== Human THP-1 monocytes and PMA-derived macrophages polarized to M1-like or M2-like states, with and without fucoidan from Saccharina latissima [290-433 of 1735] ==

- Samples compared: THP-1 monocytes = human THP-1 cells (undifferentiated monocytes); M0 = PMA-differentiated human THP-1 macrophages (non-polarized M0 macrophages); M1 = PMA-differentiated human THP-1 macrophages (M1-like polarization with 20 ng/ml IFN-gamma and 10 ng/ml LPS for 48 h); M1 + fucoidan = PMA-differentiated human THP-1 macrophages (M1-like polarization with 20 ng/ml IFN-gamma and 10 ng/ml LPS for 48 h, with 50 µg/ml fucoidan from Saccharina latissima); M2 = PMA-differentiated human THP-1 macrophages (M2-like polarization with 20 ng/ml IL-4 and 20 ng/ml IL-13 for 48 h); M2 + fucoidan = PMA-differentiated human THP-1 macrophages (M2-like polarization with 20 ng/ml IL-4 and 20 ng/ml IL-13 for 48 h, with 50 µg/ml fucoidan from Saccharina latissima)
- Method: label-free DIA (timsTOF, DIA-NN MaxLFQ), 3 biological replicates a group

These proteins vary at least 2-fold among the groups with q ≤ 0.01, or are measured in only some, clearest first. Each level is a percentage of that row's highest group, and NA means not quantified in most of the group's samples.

ASNS: THP-1 monocytes = 100, M0 = 24, M1 = 32, M1 + fucoidan = 18, M2 = 29, M2 + fucoidan = 26; FDFT1: THP-1 monocytes = 100, M0 = 29, M1 = 37, M1 + fucoidan = 40, M2 = 24, M2 + fucoidan = 22; CRELD1: THP-1 monocytes = 25, M0 = 95, M1 = 100, M1 + fucoidan = 88, M2 = 78, M2 + fucoidan = 79; CHP1: THP-1 monocytes = 29, M0 = 100, M1 = 86, M1 + fucoidan = 84, M2 = 88, M2 + fucoidan = 90; NCF1: THP-1 monocytes = 24, M0 = 65, M1 = 100, M1 + fucoidan = 86, M2 = 57, M2 + fucoidan = 60; CTSA: THP-1 monocytes = 22, M0 = 93, M1 = 82, M1 + fucoidan = 100, M2 = 91, M2 + fucoidan = 87; TRIP13: THP-1 monocytes = 100, M0 = 19, M1 = NA, M1 + fucoidan = 23, M2 = 15, M2 + fucoidan = 19; PKM: THP-1 monocytes = 30, M0 = 100, M1 = 83, M1 + fucoidan = 83, M2 = 94, M2 + fucoidan = 95; CARD19: THP-1 monocytes = 22, M0 = 91, M1 = 100, M1 + fucoidan = 92, M2 = 85, M2 + fucoidan = 72; GATD3: THP-1 monocytes = 30, M0 = 97, M1 = 88, M1 + fucoidan = 95, M2 = 100, M2 + fucoidan = 93.
DHRS1: THP-1 monocytes = 17, M0 = 84, M1 = 78, M1 + fucoidan = 100, M2 = 65, M2 + fucoidan = 68; PLAUR: THP-1 monocytes = 17, M0 = 100, M1 = 83, M1 + fucoidan = 90, M2 = 88, M2 + fucoidan = 98; CAMK2D: THP-1 monocytes = 28, M0 = 75, M1 = 74, M1 + fucoidan = 75, M2 = 100, M2 + fucoidan = 97; DCK: THP-1 monocytes = 100, M0 = 33, M1 = 25, M1 + fucoidan = 30, M2 = 27, M2 + fucoidan = 27; ACADM: THP-1 monocytes = 32, M0 = 95, M1 = 100, M1 + fucoidan = 98, M2 = 89, M2 + fucoidan = 84; DUSP23: THP-1 monocytes = 30, M0 = 94, M1 = 87, M1 + fucoidan = 86, M2 = 97, M2 + fucoidan = 100; LRPAP1: THP-1 monocytes = 29, M0 = 100, M1 = 72, M1 + fucoidan = 86, M2 = 84, M2 + fucoidan = 87; PYCR1: THP-1 monocytes = 100, M0 = 21, M1 = 13, M1 + fucoidan = 22, M2 = 22, M2 + fucoidan = 22; OAS1: THP-1 monocytes = 20, M0 = 29, M1 = 100, M1 + fucoidan = 67, M2 = 18, M2 + fucoidan = 19; FAF1: THP-1 monocytes = 100, M0 = 40, M1 = 32, M1 + fucoidan = 31, M2 = 36, M2 + fucoidan = 41.
NUDC: THP-1 monocytes = 100, M0 = 35, M1 = 28, M1 + fucoidan = 32, M2 = 40, M2 + fucoidan = 41; APH1A: THP-1 monocytes = 26, M0 = 96, M1 = 100, M1 + fucoidan = 98, M2 = 83, M2 + fucoidan = 94; SASH3: THP-1 monocytes = 18, M0 = 74, M1 = 69, M1 + fucoidan = 88, M2 = 100, M2 + fucoidan = 99; PPP1R18: THP-1 monocytes = 30, M0 = 88, M1 = 100, M1 + fucoidan = 96, M2 = 91, M2 + fucoidan = 97; CHI3L1: THP-1 monocytes = 30, M0 = 100, M1 = 89, M1 + fucoidan = 85, M2 = 86, M2 + fucoidan = 90; SFXN3: THP-1 monocytes = 29, M0 = 100, M1 = 86, M1 + fucoidan = 93, M2 = 90, M2 + fucoidan = 84; IRF2BP2: THP-1 monocytes = 100, M0 = 28, M1 = 29, M1 + fucoidan = 32, M2 = 29, M2 + fucoidan = 30; SH3BGRL3: THP-1 monocytes = 22, M0 = 87, M1 = 54, M1 + fucoidan = 68, M2 = 90, M2 + fucoidan = 100; DGLUCY: THP-1 monocytes = 27, M0 = 88, M1 = 85, M1 + fucoidan = 99, M2 = 100, M2 + fucoidan = 90; RNF170: THP-1 monocytes = 16, M0 = 88, M1 = 100, M1 + fucoidan = 84, M2 = 60, M2 + fucoidan = 65.
UQCRFS1: THP-1 monocytes = 29, M0 = 100, M1 = 80, M1 + fucoidan = 87, M2 = 88, M2 + fucoidan = 82; GSN: THP-1 monocytes = 31, M0 = 96, M1 = 91, M1 + fucoidan = 92, M2 = 99, M2 + fucoidan = 100; DCTPP1: THP-1 monocytes = 100, M0 = 28, M1 = 18, M1 + fucoidan = 30, M2 = 33, M2 + fucoidan = 37; TMEM63B: THP-1 monocytes = 25, M0 = 89, M1 = 95, M1 + fucoidan = 89, M2 = 100, M2 + fucoidan = 88; COX20: THP-1 monocytes = 24, M0 = 100, M1 = 83, M1 + fucoidan = 100, M2 = 81, M2 + fucoidan = 76; TMEM43: THP-1 monocytes = 29, M0 = 89, M1 = 83, M1 + fucoidan = 91, M2 = 100, M2 + fucoidan = 97; UAP1: THP-1 monocytes = 100, M0 = 17, M1 = NA, M1 + fucoidan = 24, M2 = 20, M2 + fucoidan = 18; NHLRC3: THP-1 monocytes = 24, M0 = 100, M1 = 85, M1 + fucoidan = 83, M2 = 82, M2 + fucoidan = 74; VAC14: THP-1 monocytes = 31, M0 = 100, M1 = 96, M1 + fucoidan = 94, M2 = 88, M2 + fucoidan = 94; ANXA5: THP-1 monocytes = 32, M0 = 94, M1 = 90, M1 + fucoidan = 98, M2 = 88, M2 + fucoidan = 100.
GIMAP4: THP-1 monocytes = NA, M0 = 26, M1 = 100, M1 + fucoidan = 65, M2 = 27, M2 + fucoidan = 20; SLC38A2: THP-1 monocytes = 100, M0 = 25, M1 = 20, M1 + fucoidan = 22, M2 = 22, M2 + fucoidan = 14; RCN2: THP-1 monocytes = 32, M0 = 100, M1 = 86, M1 + fucoidan = 90, M2 = 95, M2 + fucoidan = 93; RAB9A: THP-1 monocytes = 30, M0 = 76, M1 = 100, M1 + fucoidan = 90, M2 = 67, M2 + fucoidan = 73; FYB1: THP-1 monocytes = 13, M0 = 36, M1 = 100, M1 + fucoidan = 66, M2 = 21, M2 + fucoidan = 27; FEN1: THP-1 monocytes = 100, M0 = 30, M1 = 28, M1 + fucoidan = 29, M2 = 25, M2 + fucoidan = 28; SUMF1: THP-1 monocytes = 23, M0 = 100, M1 = 77, M1 + fucoidan = 91, M2 = 87, M2 + fucoidan = 89; SGPP1: THP-1 monocytes = 21, M0 = 78, M1 = 100, M1 + fucoidan = 79, M2 = 56, M2 + fucoidan = 59; FLNA: THP-1 monocytes = 35, M0 = 96, M1 = 94, M1 + fucoidan = 89, M2 = 100, M2 + fucoidan = 96; HMGA1: THP-1 monocytes = 15, M0 = 100, M1 = 77, M1 + fucoidan = 71, M2 = 62, M2 + fucoidan = 56.
ANP32E: THP-1 monocytes = 100, M0 = 29, M1 = 27, M1 + fucoidan = 35, M2 = 27, M2 + fucoidan = 26; SYNJ2BP: THP-1 monocytes = 29, M0 = 78, M1 = 100, M1 + fucoidan = 94, M2 = 73, M2 + fucoidan = 70; MAN2B1: THP-1 monocytes = 27, M0 = 100, M1 = 77, M1 + fucoidan = 82, M2 = 93, M2 + fucoidan = 86; FLOT1: THP-1 monocytes = 28, M0 = 100, M1 = 88, M1 + fucoidan = 83, M2 = 84, M2 + fucoidan = 81; LASP1: THP-1 monocytes = 33, M0 = 96, M1 = 93, M1 + fucoidan = 92, M2 = 100, M2 + fucoidan = 97; TARS1: THP-1 monocytes = 100, M0 = 40, M1 = 37, M1 + fucoidan = 33, M2 = 38, M2 + fucoidan = 39; PML: THP-1 monocytes = 40, M0 = 38, M1 = 100, M1 + fucoidan = 70, M2 = 37, M2 + fucoidan = 35; ACSF2: THP-1 monocytes = 29, M0 = 89, M1 = 92, M1 + fucoidan = 100, M2 = 88, M2 + fucoidan = 86; PHB1: THP-1 monocytes = 34, M0 = 100, M1 = 89, M1 + fucoidan = 91, M2 = 96, M2 + fucoidan = 91; CD82: THP-1 monocytes = 100, M0 = 21, M1 = 21, M1 + fucoidan = 23, M2 = 14, M2 + fucoidan = 15.
TMBIM1: THP-1 monocytes = 20, M0 = 100, M1 = 88, M1 + fucoidan = 96, M2 = 75, M2 + fucoidan = 81; RFTN1: THP-1 monocytes = 23, M0 = 30, M1 = 42, M1 + fucoidan = 36, M2 = 94, M2 + fucoidan = 100; ETFB: THP-1 monocytes = 33, M0 = 81, M1 = 81, M1 + fucoidan = 81, M2 = 100, M2 + fucoidan = 92; CTPS1: THP-1 monocytes = 100, M0 = 38, M1 = 35, M1 + fucoidan = 37, M2 = 38, M2 + fucoidan = 40; RAB4B: THP-1 monocytes = 33, M0 = 86, M1 = 100, M1 + fucoidan = 88, M2 = 83, M2 + fucoidan = 94; PCK2: THP-1 monocytes = 26, M0 = 79, M1 = 100, M1 + fucoidan = 90, M2 = 68, M2 + fucoidan = 65; RAP2B: THP-1 monocytes = 18, M0 = 90, M1 = 100, M1 + fucoidan = 92, M2 = 66, M2 + fucoidan = 74; NPEPL1: THP-1 monocytes = 29, M0 = 100, M1 = 79, M1 + fucoidan = 85, M2 = 99, M2 + fucoidan = 87; GLUD1: THP-1 monocytes = 30, M0 = 100, M1 = 92, M1 + fucoidan = 92, M2 = 92, M2 + fucoidan = 88; JPT1: THP-1 monocytes = 100, M0 = 28, M1 = 22, M1 + fucoidan = 31, M2 = 27, M2 + fucoidan = 34.
ACOX1: THP-1 monocytes = 29, M0 = 96, M1 = 76, M1 + fucoidan = 85, M2 = 100, M2 + fucoidan = 95; CLN5: THP-1 monocytes = 21, M0 = 100, M1 = 77, M1 + fucoidan = 83, M2 = 79, M2 + fucoidan = 60; LTV1: THP-1 monocytes = 100, M0 = 26, M1 = 28, M1 + fucoidan = 29, M2 = 42, M2 + fucoidan = 44; CLPTM1: THP-1 monocytes = 26, M0 = 98, M1 = 95, M1 + fucoidan = 97, M2 = 89, M2 + fucoidan = 100; C1QC: THP-1 monocytes = NA, M0 = 16, M1 = 100, M1 + fucoidan = 44, M2 = 16, M2 + fucoidan = 18; DNAJC9: THP-1 monocytes = 100, M0 = 42, M1 = 29, M1 + fucoidan = 35, M2 = 32, M2 + fucoidan = 31; SLC9A1: THP-1 monocytes = 23, M0 = 99, M1 = 90, M1 + fucoidan = 100, M2 = 83, M2 + fucoidan = 86; MGAT1: THP-1 monocytes = 26, M0 = 67, M1 = 87, M1 + fucoidan = 76, M2 = 100, M2 + fucoidan = 99; PPT1: THP-1 monocytes = 28, M0 = 68, M1 = 62, M1 + fucoidan = 78, M2 = 100, M2 + fucoidan = 92; CLCN7: THP-1 monocytes = 35, M0 = 100, M1 = 96, M1 + fucoidan = 96, M2 = 93, M2 + fucoidan = 90.
FRMD8: THP-1 monocytes = 24, M0 = 80, M1 = 97, M1 + fucoidan = 100, M2 = 76, M2 + fucoidan = 69; MANBA: THP-1 monocytes = 26, M0 = 100, M1 = 82, M1 + fucoidan = 87, M2 = 82, M2 + fucoidan = 82; GNG7: THP-1 monocytes = 25, M0 = 100, M1 = 81, M1 + fucoidan = 77, M2 = 74, M2 + fucoidan = 81; SCP2: THP-1 monocytes = 34, M0 = 100, M1 = 94, M1 + fucoidan = 93, M2 = 95, M2 + fucoidan = 96; PAPSS1: THP-1 monocytes = 34, M0 = 95, M1 = 100, M1 + fucoidan = 98, M2 = 88, M2 + fucoidan = 84; ASPH: THP-1 monocytes = 30, M0 = 83, M1 = 92, M1 + fucoidan = 79, M2 = 95, M2 + fucoidan = 100; PSAT1: THP-1 monocytes = 100, M0 = 40, M1 = 32, M1 + fucoidan = 29, M2 = 37, M2 + fucoidan = 35; MAP1S: THP-1 monocytes = 33, M0 = 100, M1 = 97, M1 + fucoidan = 93, M2 = 97, M2 + fucoidan = 97; DPP7: THP-1 monocytes = 33, M0 = 100, M1 = 86, M1 + fucoidan = 93, M2 = 87, M2 + fucoidan = 86; ACACA: THP-1 monocytes = 100, M0 = 36, M1 = 34, M1 + fucoidan = 35, M2 = 39, M2 + fucoidan = 37.
CACYBP: THP-1 monocytes = 100, M0 = 38, M1 = 33, M1 + fucoidan = 31, M2 = 40, M2 + fucoidan = 42; HLA-C: THP-1 monocytes = 37, M0 = 29, M1 = 100, M1 + fucoidan = 76, M2 = 33, M2 + fucoidan = 34; IDH3A: THP-1 monocytes = 35, M0 = 96, M1 = 93, M1 + fucoidan = 96, M2 = 99, M2 + fucoidan = 100; TPD52: THP-1 monocytes = 100, M0 = 26, M1 = 22, M1 + fucoidan = 20, M2 = 24, M2 + fucoidan = 25; APOOL: THP-1 monocytes = 33, M0 = 100, M1 = 87, M1 + fucoidan = 86, M2 = 95, M2 + fucoidan = 88; TAPBPL: THP-1 monocytes = 23, M0 = 45, M1 = 100, M1 + fucoidan = 90, M2 = 41, M2 + fucoidan = 44; CASP1: THP-1 monocytes = 100, M0 = 49, M1 = 93, M1 + fucoidan = 90, M2 = 33, M2 + fucoidan = 38; AK6: THP-1 monocytes = 100, M0 = 29, M1 = 28, M1 + fucoidan = 32, M2 = 32, M2 + fucoidan = 34; DBT: THP-1 monocytes = 34, M0 = 100, M1 = 86, M1 + fucoidan = 94, M2 = 89, M2 + fucoidan = 88; ADISSP: THP-1 monocytes = 100, M0 = 29, M1 = 23, M1 + fucoidan = 26, M2 = 31, M2 + fucoidan = 30.
UQCRC2: THP-1 monocytes = 23, M0 = 81, M1 = 74, M1 + fucoidan = 91, M2 = 100, M2 + fucoidan = 88; ELOVL1: THP-1 monocytes = 29, M0 = 84, M1 = 91, M1 + fucoidan = 100, M2 = 82, M2 + fucoidan = 99; STOM: THP-1 monocytes = 35, M0 = 100, M1 = 90, M1 + fucoidan = 90, M2 = 91, M2 + fucoidan = 94; JPT2: THP-1 monocytes = 100, M0 = 35, M1 = 27, M1 + fucoidan = 34, M2 = 34, M2 + fucoidan = 38; HSD17B4: THP-1 monocytes = 39, M0 = 100, M1 = 95, M1 + fucoidan = 99, M2 = 95, M2 + fucoidan = 93; IGF2R: THP-1 monocytes = 36, M0 = 82, M1 = 100, M1 + fucoidan = 93, M2 = 95, M2 + fucoidan = 100; CSE1L: THP-1 monocytes = 100, M0 = 45, M1 = 37, M1 + fucoidan = 37, M2 = 42, M2 + fucoidan = 42; ATP6V1A: THP-1 monocytes = 37, M0 = 96, M1 = 100, M1 + fucoidan = 97, M2 = 94, M2 + fucoidan = 95; PLD4: THP-1 monocytes = 100, M0 = 29, M1 = 26, M1 + fucoidan = 32, M2 = 28, M2 + fucoidan = 27; ATP6V1H: THP-1 monocytes = 36, M0 = 98, M1 = 100, M1 + fucoidan = 94, M2 = 93, M2 + fucoidan = 96.
UQCRC1: THP-1 monocytes = 27, M0 = 94, M1 = 81, M1 + fucoidan = 93, M2 = 100, M2 + fucoidan = 95; PPAT: THP-1 monocytes = 100, M0 = 34, M1 = 27, M1 + fucoidan = 31, M2 = 42, M2 + fucoidan = 37; ARL6IP5: THP-1 monocytes = 27, M0 = 84, M1 = 92, M1 + fucoidan = 100, M2 = 74, M2 + fucoidan = 83; HEXA: THP-1 monocytes = 32, M0 = 100, M1 = 92, M1 + fucoidan = 98, M2 = 80, M2 + fucoidan = 91; IVD: THP-1 monocytes = 36, M0 = 92, M1 = 98, M1 + fucoidan = 100, M2 = 99, M2 + fucoidan = 98; ATP5F1A: THP-1 monocytes = 38, M0 = 100, M1 = 90, M1 + fucoidan = 93, M2 = 95, M2 + fucoidan = 91; ATP9B: THP-1 monocytes = 30, M0 = 97, M1 = 100, M1 + fucoidan = 98, M2 = 94, M2 + fucoidan = 100; CYB5R1: THP-1 monocytes = 32, M0 = 91, M1 = 100, M1 + fucoidan = 98, M2 = 74, M2 + fucoidan = 83; LONP1: THP-1 monocytes = 37, M0 = 100, M1 = 98, M1 + fucoidan = 95, M2 = 93, M2 + fucoidan = 90; SPART: THP-1 monocytes = 100, M0 = 31, M1 = 41, M1 + fucoidan = 41, M2 = 32, M2 + fucoidan = 35.
PHB2: THP-1 monocytes = 35, M0 = 100, M1 = 86, M1 + fucoidan = 90, M2 = 97, M2 + fucoidan = 94; TBL2: THP-1 monocytes = 36, M0 = 91, M1 = 100, M1 + fucoidan = 92, M2 = 84, M2 + fucoidan = 84; FIS1: THP-1 monocytes = 26, M0 = 86, M1 = 69, M1 + fucoidan = 71, M2 = 95, M2 + fucoidan = 100; TUBB3: THP-1 monocytes = 13, M0 = 70, M1 = 83, M1 + fucoidan = 77, M2 = 100, M2 + fucoidan = 77; SPG7: THP-1 monocytes = 32, M0 = 87, M1 = 90, M1 + fucoidan = 100, M2 = 100, M2 + fucoidan = 93; ARHGEF6: THP-1 monocytes = 100, M0 = 30, M1 = 33, M1 + fucoidan = 32, M2 = 29, M2 + fucoidan = 31; NCAPD2: THP-1 monocytes = 100, M0 = 15, M1 = NA, M1 + fucoidan = 15, M2 = 15, M2 + fucoidan = NA; AUH: THP-1 monocytes = 30, M0 = 96, M1 = 90, M1 + fucoidan = 82, M2 = 100, M2 + fucoidan = 87; RFC4: THP-1 monocytes = 100, M0 = 33, M1 = 30, M1 + fucoidan = 31, M2 = 29, M2 + fucoidan = 31; HEBP1: THP-1 monocytes = 37, M0 = 100, M1 = 90, M1 + fucoidan = 96, M2 = 86, M2 + fucoidan = 91.
CPT2: THP-1 monocytes = 34, M0 = 81, M1 = 100, M1 + fucoidan = 99, M2 = 75, M2 + fucoidan = 80; GAA: THP-1 monocytes = 28, M0 = 96, M1 = 91, M1 + fucoidan = 99, M2 = 100, M2 + fucoidan = 95; RCN1: THP-1 monocytes = 32, M0 = 71, M1 = 100, M1 + fucoidan = 76, M2 = 71, M2 + fucoidan = 71; SLC27A3: THP-1 monocytes = 31, M0 = 65, M1 = 90, M1 + fucoidan = 82, M2 = 100, M2 + fucoidan = 89; FADS2: THP-1 monocytes = 100, M0 = NA, M1 = 18, M1 + fucoidan = NA, M2 = NA, M2 + fucoidan = NA; CD163: THP-1 monocytes = NA, M0 = 50, M1 = 66, M1 + fucoidan = 100, M2 = 33, M2 + fucoidan = 24; AP2A2: THP-1 monocytes = 32, M0 = 62, M1 = 58, M1 + fucoidan = 62, M2 = 92, M2 + fucoidan = 100; ADAM10: THP-1 monocytes = 32, M0 = 71, M1 = 59, M1 + fucoidan = 62, M2 = 96, M2 + fucoidan = 100; SLFN11: THP-1 monocytes = 100, M0 = 31, M1 = 47, M1 + fucoidan = 38, M2 = 28, M2 + fucoidan = 32; DPM3: THP-1 monocytes = 29, M0 = 97, M1 = 81, M1 + fucoidan = 100, M2 = 98, M2 + fucoidan = 89.
THEM4: THP-1 monocytes = 30, M0 = 100, M1 = 84, M1 + fucoidan = 86, M2 = 93, M2 + fucoidan = 86; EHD4: THP-1 monocytes = 33, M0 = 84, M1 = 94, M1 + fucoidan = 100, M2 = 82, M2 + fucoidan = 99; CYP51A1: THP-1 monocytes = 100, M0 = 31, M1 = 57, M1 + fucoidan = 44, M2 = 37, M2 + fucoidan = 39; FKBP15: THP-1 monocytes = 34, M0 = 82, M1 = 96, M1 + fucoidan = 100, M2 = 93, M2 + fucoidan = 99.